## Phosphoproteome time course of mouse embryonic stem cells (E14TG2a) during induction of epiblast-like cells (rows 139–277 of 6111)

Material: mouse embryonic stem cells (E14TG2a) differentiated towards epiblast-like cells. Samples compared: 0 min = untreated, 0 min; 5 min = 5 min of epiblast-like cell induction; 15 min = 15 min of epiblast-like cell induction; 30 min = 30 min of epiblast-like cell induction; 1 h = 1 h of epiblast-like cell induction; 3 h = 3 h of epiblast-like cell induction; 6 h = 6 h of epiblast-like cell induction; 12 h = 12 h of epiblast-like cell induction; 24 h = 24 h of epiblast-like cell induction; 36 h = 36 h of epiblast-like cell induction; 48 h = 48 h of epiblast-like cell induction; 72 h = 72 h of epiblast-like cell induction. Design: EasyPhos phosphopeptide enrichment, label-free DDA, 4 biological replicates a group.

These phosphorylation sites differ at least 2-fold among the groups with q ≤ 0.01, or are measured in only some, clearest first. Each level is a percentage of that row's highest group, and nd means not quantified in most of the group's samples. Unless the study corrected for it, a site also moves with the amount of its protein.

gene name	residue	accession	protein name	0 min	5 min	15 min	30 min	1 h	3 h	6 h	12 h	24 h	36 h	48 h	72 h
Fnip2	S723	Q80TD3	Folliculin-interacting protein 2	18	31	22	34	36	45	43	63	80	100	26	6
Nab2	S162	Q61127	NGFI-A-binding protein 2	10	16	18	17	25	94	100	40	11	8	4	nd
Golga5	S152	Q9QYE6	Golgin subfamily A member 5	nd	62	90	100	97	33	12	5	8	15	11	nd
Tns3	S745	Q5SSZ5	Tensin-3	4	100	89	79	56	22	6	7	10	31	5	nd
Zc3h11a	S741	Q6NZF1	Zinc finger CCCH domain-containing protein 11A	7	95	100	71	26	3	2	nd	nd	3	2	2
Tacc2	T521	Q9JJG0	Transforming acidic coiled-coil-containing protein 2	13	95	100	55	57	25	3	nd	4	5	4	nd
Sall3	S932	Q62255	Sal-like protein 3	100	77	72	93	86	85	87	85	88	65	38	9
Nanog	S53	Q80Z64-2	Homeobox protein NANOG	43	68	49	68	62	100	75	65	25	3	6	14
Washc2	S832	Q6PGL7	WASH complex subunit 2	19	100	85	100	47	18	6	nd	6	17	8	10
Sycp3	S57	P70281	Synaptonemal complex protein 3	10	9	8	9	9	11	16	8	8	19	33	100
Wdhd1	S1077	P59328	WD repeat and HMG-box DNA-binding protein 1	5	100	73	91	37	15	9	10	14	27	15	10
Arid5b	S585	Q8BM75	AT-rich interactive domain-containing protein 5B	100	92	75	52	52	81	94	92	45	25	14	7
Pcif1	T150	P59114	mRNA (2'-O-methyladenosine-N(6)-)-methyltransferase	52	90	100	69	40	19	9	5	10	14	10	3
Phf14	S828	Q9D4H9	PHD finger protein 14	30	100	93	96	53	17	13	9	10	23	10	15
Sh3pxd2a	S420	O89032	SH3 and PX domain-containing protein 2A	100	61	56	47	48	69	85	100	56	28	14	12
Lphn2	S1385	A0A0G2JG66	Latrophilin-2	nd	4	3	nd	nd	nd	11	24	33	48	55	100
Rab11fip5	S530	Q8R361	Rab11 family-interacting protein 5	100	77	63	55	49	55	48	38	26	6	nd	nd
Nup153	S331	E9Q3G8	Nuclear pore complex protein Nup153	nd	37	74	49	100	42	23	14	8	6	12	55
Arhgap35	S589	Q91YM2	Rho GTPase-activating protein 35	12	76	92	100	71	24	7	nd	5	22	9	12
Palld	S901	Q9ET54	Palladin	nd	100	84	80	96	37	15	9	13	24	10	21
Tns3	S690	Q5SSZ5	Tensin-3	20	29	30	43	46	39	37	76	100	97	47	8
Dnmt3b	S167	O88509	DNA (cytosine-5)-methyltransferase 3B	nd	nd	2	3	1	nd	nd	3	16	54	100	70
Cgnl1	S601	Q6AW69	Cingulin-like protein 1	19	21	25	29	36	18	10	22	53	99	100	80
Sox3	S309	P53784	Transcription factor SOX-3	4	7	6	9	9	7	6	10	25	53	59	100
Ctnnb1	S191	Q02248	Catenin beta-1	12	13	13	13	10	10	11	14	16	27	61	100
Znf423	S1062	Q80TS5	Zinc finger protein 423	7	5	5	7	nd	nd	nd	58	100	55	49	38
Sycp3	S55	P70281	Synaptonemal complex protein 3	10	9	8	10	9	12	17	9	9	19	36	100
Dnmt3a	S102	O88508	DNA (cytosine-5)-methyltransferase 3A	nd	4	6	6	8	6	nd	7	22	28	48	100
Dnmt3b	S216	O88509	DNA (cytosine-5)-methyltransferase 3B	nd	nd	nd	nd	nd	nd	nd	4	13	48	90	100
Kif1a	S1537	P33173	Kinesin-like protein KIF1A	nd	nd	nd	nd	nd	nd	nd	nd	nd	2	13	100
Kat6b	S356	Q8BRB7	Histone acetyltransferase KAT6B	nd	83	100	99	61	23	17	9	nd	13	4	nd
Esrrb	S191	Q61539	Steroid hormone receptor ERR2	5	100	85	61	23	18	11	9	3	nd	nd	nd
Kat6b	S359	Q8BRB7	Histone acetyltransferase KAT6B	nd	83	100	99	61	23	17	10	nd	13	4	nd
Kif1a	S1533	P33173	Kinesin-like protein KIF1A	nd	nd	nd	nd	nd	nd	nd	nd	nd	2	13	100
Nab2	S171	Q61127	NGFI-A-binding protein 2	5	62	74	99	65	100	98	35	11	9	6	nd
Sh3bp1	S535	P55194	SH3 domain-binding protein 1	100	96	89	84	63	57	62	52	31	13	13	10
Ctr9	S1020	Q62018	RNA polymerase-associated protein CTR9 homolog	9	7	7	nd	3	5	4	6	7	6	60	100
Jade1	S735	Q6ZPI0	Protein Jade-1	66	100	94	87	84	59	67	60	61	60	30	12
Dync1li1	T513	Q8R1Q8	Cytoplasmic dynein 1 light intermediate chain 1	5	54	59	85	100	37	12	6	8	19	18	20
Rif1	S1565	Q6PR54	Telomere-associated protein RIF1	50	92	100	89	39	10	11	7	8	39	37	29
Ybx1	S100	P62960	Y-box-binding protein 1	6	54	67	99	100	36	9	12	11	64	19	19
Ctr9	S1021	Q62018	RNA polymerase-associated protein CTR9 homolog	7	6	6	nd	nd	nd	3	5	7	6	100	95
Trps1	S1081 and/or S1085	Q925H1	Zinc finger transcription factor Trps1	71	68	78	82	100	86	67	66	38	19	10	nd
Plcb3	S537	P51432	1-phosphatidylinositol 4,5-bisphosphate phosphodiesterase beta-3	100	80	84	100	41	19	3	nd	4	19	12	17
Shroom4	S460	Q1W617	Protein Shroom4	9	10	10	11	10	11	12	15	39	57	100	63
Kdm3b	T1271	Q6ZPY7	Lysine-specific demethylase 3B	28	80	100	47	27	25	30	16	14	10	nd	9
Nhsl3	S543	A2A7S8	NHS-like protein 3	100	71	64	57	48	58	50	41	36	21	18	14
Ssrp1	S672	Q08943	FACT complex subunit SSRP1	10	3	2	3	5	6	5	8	8	15	72	100
Fzr1	T32	Q9R1K5	Fizzy-related protein homolog	6	11	9	17	24	25	49	73	100	84	25	11
Abl2	S819	Q4JIM5	Tyrosine-protein kinase ABL2	18	100	78	70	40	28	4	3	5	64	34	24
Utf1	S54	Q6J1H4	Undifferentiated embryonic cell transcription factor 1	19	18	17	18	21	16	17	35	80	87	100	96
Dock1	S1743	Q8BUR4	Dedicator of cytokinesis protein 1	10	9	11	100	67	35	35	30	18	7	9	11
Cobl	S515	Q5NBX1	Protein cordon-bleu	64	97	82	100	89	67	59	64	70	29	8	nd
Ostf1	S214	Q62422	Osteoclast-stimulating factor 1	100	16	11	12	25	51	78	72	49	25	26	16
Mrtfb	S66	P59759	Myocardin-related transcription factor B	26	100	74	100	78	29	nd	nd	nd	21	8	4
Map4k1	S419	P70218	Mitogen-activated protein kinase kinase kinase kinase 1	18	67	86	100	64	28	18	9	8	14	6	nd
Atxn2	S828	O70305	Ataxin-2	nd	15	12	15	31	54	73	78	96	74	98	100
Zmynd8	S763	A2A484	Zinc finger, MYND-type containing 8	nd	nd	nd	nd	nd	2	3	2	nd	8	40	100
Epb4.1l1	S540	A2AUK5	Band 4.1-like protein 1	5	97	100	71	56	20	15	8	8	6	4	3
Gigyf2	S651	Q6Y7W8	GRB10-interacting GYF protein 2	30	nd	100	71	nd	4	3	3	2	3	3	3
Tns3	S686	Q5SSZ5	Tensin-3	nd	19	18	33	39	41	36	80	100	94	43	9
Mast4	S1375	Q811L6	Microtubule-associated serine/threonine-protein kinase 4	42	100	76	53	39	17	11	6	11	8	nd	nd
Znf423	S616	Q80TS5	Zinc finger protein 423	nd	6	nd	21	nd	9	12	71	100	83	86	69
Plekha7	T872	Q3UIL6	Pleckstrin homology domain-containing family A member 7	29	86	100	41	36	17	8	6	7	12	10	13
Morc2a	S737	Q69ZX6	ATPase MORC2A	7	67	84	100	71	23	13	7	9	27	20	20
Dnmt3l	S25	Q9CWR8	DNA (cytosine-5)-methyltransferase 3-like	nd	nd	nd	1	nd	nd	nd	5	100	80	48	6
Srrm2	S1667	Q8BTI8	Serine/arginine repetitive matrix protein 2	nd	4	3	2	7	3	7	12	8	12	38	100
Sall3	S98	Q62255	Sal-like protein 3	40	77	74	89	100	77	65	99	83	40	24	5
Huwe1	S2595	Q7TMY8	E3 ubiquitin-protein ligase HUWE1	29	100	26	91	13	2	3	<1	4	1	3	6
Nfatc3	S344	P97305	Nuclear factor of activated T-cells, cytoplasmic 3	11	88	95	100	61	24	9	nd	7	18	nd	8
Larp1	S743	Q6ZQ58	La-related protein 1	11	14	10	18	31	38	44	49	43	73	100	63
Gkap1	S23	Q9JMB0	G kinase-anchoring protein 1	100	85	76	65	61	48	25	18	9	nd	nd	nd
Dnmt3l	S22	Q9CWR8	DNA (cytosine-5)-methyltransferase 3-like	nd	nd	nd	2	nd	nd	nd	7	89	100	60	8
Nab2	S159	Q61127	NGFI-A-binding protein 2	13	15	23	13	25	87	100	39	10	8	5	nd
Mindy1	S103	Q76LS9	Ubiquitin carboxyl-terminal hydrolase MINDY-1	10	100	93	97	68	28	18	15	19	33	21	8
Aak1	S844	Q3UHJ0	AP2-associated protein kinase 1	23	100	81	53	25	8	nd	nd	nd	7	nd	nd
Ubxn7	S258	Q6P5G6	UBX domain-containing protein 7	51	100	67	20	13	6	4	7	13	13	16	19
Pkp2	S155	Q9CQ73	Plakophilin-2	17	10	13	15	15	25	25	50	87	100	89	85
Rhbdf2	S298	Q80WQ6	Inactive rhomboid protein 2	41	100	84	97	80	34	16	9	15	19	7	9
Macf1	S2077	E9PVY8	Microtubule-actin cross-linking factor 1	11	18	nd	25	42	63	64	78	100	78	52	16
Top2b	S1563	Q64511	DNA topoisomerase 2-beta	14	58	100	76	98	45	20	13	16	19	13	21
Nkx1-2	S138 and/or S141	P42580	NK1 transcription factor-related protein 2	93	67	52	100	68	61	34	5	4	11	4	nd
Jade1	T732	Q6ZPI0	Protein Jade-1	27	100	97	82	82	51	55	35	49	55	23	12
Ahnak	S5525	E9Q616	AHNAK nucleoprotein	9	7	5	4	12	17	51	100	46	19	11	nd
Ctnnd2	S529	O35927	Catenin delta-2	6	91	100	86	76	28	6	5	4	4	nd	13
Smtnl2	T270	Q8CI12	Smoothelin-like protein 2	37	71	81	90	94	100	59	45	22	6	5	nd
Gtse1	S73	Q8R080	G2 and S phase-expressed protein 1	16	100	99	58	51	29	26	24	20	28	12	10
Gtse1	S68	Q8R080	G2 and S phase-expressed protein 1	19	100	99	59	53	31	26	27	24	32	12	10
Cobl	T522	Q5NBX1	Protein cordon-bleu	36	100	88	93	92	59	53	66	62	34	10	nd
Cep55	S426	Q8BT07	Centrosomal protein of 55 kDa	32	86	72	100	88	53	55	32	44	43	28	8
Bcl9	S906 and/or S916	Q9D219	B-cell CLL/lymphoma 9 protein	31	66	83	100	81	17	18	10	18	25	21	19
Pkp2	S151	Q9CQ73	Plakophilin-2	13	16	16	18	16	23	30	52	79	100	83	82
Dsp	S2619	E9Q557	Desmoplakin	10	85	100	74	42	27	4	2	nd	4	nd	2
Ptpn14	S314	Q62130	Tyrosine-protein phosphatase non-receptor type 14	nd	12	15	11	5	10	13	22	22	33	48	100
Bcar1	S143	Q61140	Breast cancer anti-estrogen resistance protein 1	12	10	10	12	15	13	25	35	77	100	69	38
Ptpn13	S904	Q64512	Tyrosine-protein phosphatase non-receptor type 13	6	nd	nd	9	8	nd	7	11	29	66	100	95
Map4k4	S561	P97820	Mitogen-activated protein kinase kinase kinase kinase 4	100	69	51	4	4	9	18	27	32	18	25	19
Shroom3	S245	Q9QXN0	Protein Shroom3	17	6	8	15	19	37	40	55	75	84	60	100
Ncam1	S1005	P13595	Neural cell adhesion molecule 1	100	97	79	72	75	83	64	40	36	21	13	11
Rpl29	S138	P47915	Large ribosomal subunit protein eL29	15	65	56	90	53	33	9	7	13	95	67	100
Rad23b	S160	P54728	UV excision repair protein RAD23 homolog B	16	57	89	95	100	34	27	17	28	37	23	20
Slc12a7	S50	Q9WVL3	Solute carrier family 12 member 7	53	68	79	77	99	100	75	35	26	18	9	12
Srrm2	S2296	Q8BTI8	Serine/arginine repetitive matrix protein 2	18	93	100	29	26	nd	nd	nd	nd	nd	5	6
Cers4	S349 and/or S350	Q9D6J1	Ceramide synthase 4	8	6	4	8	11	12	13	20	20	14	32	100
Cttnbp2nl	S559	Q99LJ0	CTTNBP2 N-terminal-like protein	8	72	93	100	86	25	13	6	20	33	17	23
Zc3hav1	S490	D3Z5I1	Zinc finger CCCH-type antiviral protein 1	91	68	69	82	100	73	67	66	57	30	8	nd
Eif4ebp2	T70	P70445	Eukaryotic translation initiation factor 4E-binding protein 2	3	12	13	20	21	51	67	66	46	100	56	13
Dusp9	S424	Q7TNL7	Dual specificity protein phosphatase	19	5	3	4	nd	nd	14	19	27	43	100	75
Map1a	S2230	Q9QYR6	Microtubule-associated protein 1A	74	13	6	12	6	9	27	60	62	72	100	31
Map1a	S2226	Q9QYR6	Microtubule-associated protein 1A	74	20	6	8	6	14	27	60	62	72	100	31
Cttnbp2nl	S567	Q99LJ0	CTTNBP2 N-terminal-like protein	12	100	98	95	77	30	19	11	18	42	28	23
Gtse1	S200	Q8R080	G2 and S phase-expressed protein 1	nd	97	100	27	31	nd	6	8	7	12	5	nd
Kdm2b	S450	Q6P1G2	Lysine-specific demethylase 2B	nd	6	7	5	4	6	nd	8	35	100	94	78
M1ap	S516	Q9Z0E1	Meiosis 1 arrest protein	44	58	57	100	95	98	82	60	35	12	9	6
Kdm3b	S1268	Q6ZPY7	Lysine-specific demethylase 3B	30	80	100	52	33	29	35	17	19	10	nd	9
Ssrp1	S667	Q08943	FACT complex subunit SSRP1	13	12	6	12	21	25	26	42	63	100	50	43
Ube4b	S101	Q9ES00	Ubiquitin conjugation factor E4 B	5	14	9	20	22	17	16	29	25	58	81	100
Slc12a2	T205 and/or T210	P55012	Solute carrier family 12 member 2	50	20	7	22	17	22	42	84	86	92	92	100
Sae1	S189	Q9R1T2	SUMO-activating enzyme subunit 1	16	68	86	97	100	67	32	16	19	21	19	17
Pex1	S1210	Q5BL07	Peroxisomal ATPase PEX1	nd	70	100	100	65	31	29	nd	5	13	11	12
Magi1	S1341	Q6RHR9	Membrane-associated guanylate kinase, WW and PDZ domain-containing protein 1	12	6	7	nd	6	17	32	47	54	35	55	100
Sub1	S17	P11031	Activated RNA polymerase II transcriptional coactivator p15	6	7	5	6	9	8	9	11	11	13	78	100
Smtnl2	S250	Q8CI12	Smoothelin-like protein 2	89	100	89	47	23	11	9	6	5	3	nd	nd
Kank3	S28 and/or S31	Q9Z1P7	KN motif and ankyrin repeat domain-containing protein 3	nd	46	100	76	80	38	20	18	17	6	7	nd
Camsap3	S362	Q80VC9	Calmodulin-regulated spectrin-associated protein 3	29	100	93	68	69	31	23	17	25	37	16	15
Hmox1	S229	P14901	Heme oxygenase 1	14	16	24	8	10	16	26	19	38	100	42	19
Smtnl2	S131	Q8CI12	Smoothelin-like protein 2	31	71	100	55	65	33	7	12	8	10	4	5
Irs2	S1151	P81122	Insulin receptor substrate 2	11	9	13	10	14	22	31	19	17	24	31	100
Ncapd2	S1323	Q8K2Z4	Condensin complex subunit 1	25	70	61	100	58	24	19	15	13	20	17	21
Tjp3	S111	Q9QXY1	Tight junction protein ZO-3	2	7	3	9	7	11	4	6	7	5	21	100
Thrap3	S238	Q569Z6	Thyroid hormone receptor-associated protein 3	22	100	92	98	61	25	18	20	21	33	33	34
Gja1	S255	P23242	Gap junction alpha-1 protein	nd	nd	nd	7	nd	nd	9	11	31	63	57	100
Eif4ebp2	S65	P70445	Eukaryotic translation initiation factor 4E-binding protein 2	3	13	16	19	22	52	71	78	43	100	40	5
Slc12a7	S62	Q9WVL3	Solute carrier family 12 member 7	68	78	96	67	84	100	74	42	23	14	8	14
Prrc2b	S421	Q7TPM1	Protein PRRC2B	85	60	36	49	76	100	99	80	42	51	31	9
Spen	S1074	Q62504	Msx2-interacting protein	79	100	88	66	30	21	12	10	12	48	21	33
Add3	S423	Q9QYB5	Gamma-adducin	62	100	98	62	51	24	15	nd	5	4	nd	nd
Ppp1r12c	S411	Q3UMT1	Protein phosphatase 1 regulatory subunit 12C	25	87	91	100	80	36	13	nd	9	17	18	16
Gm15091	S384	B1AZM2	Predicted gene 15091	79	58	67	62	47	77	74	79	100	59	42	11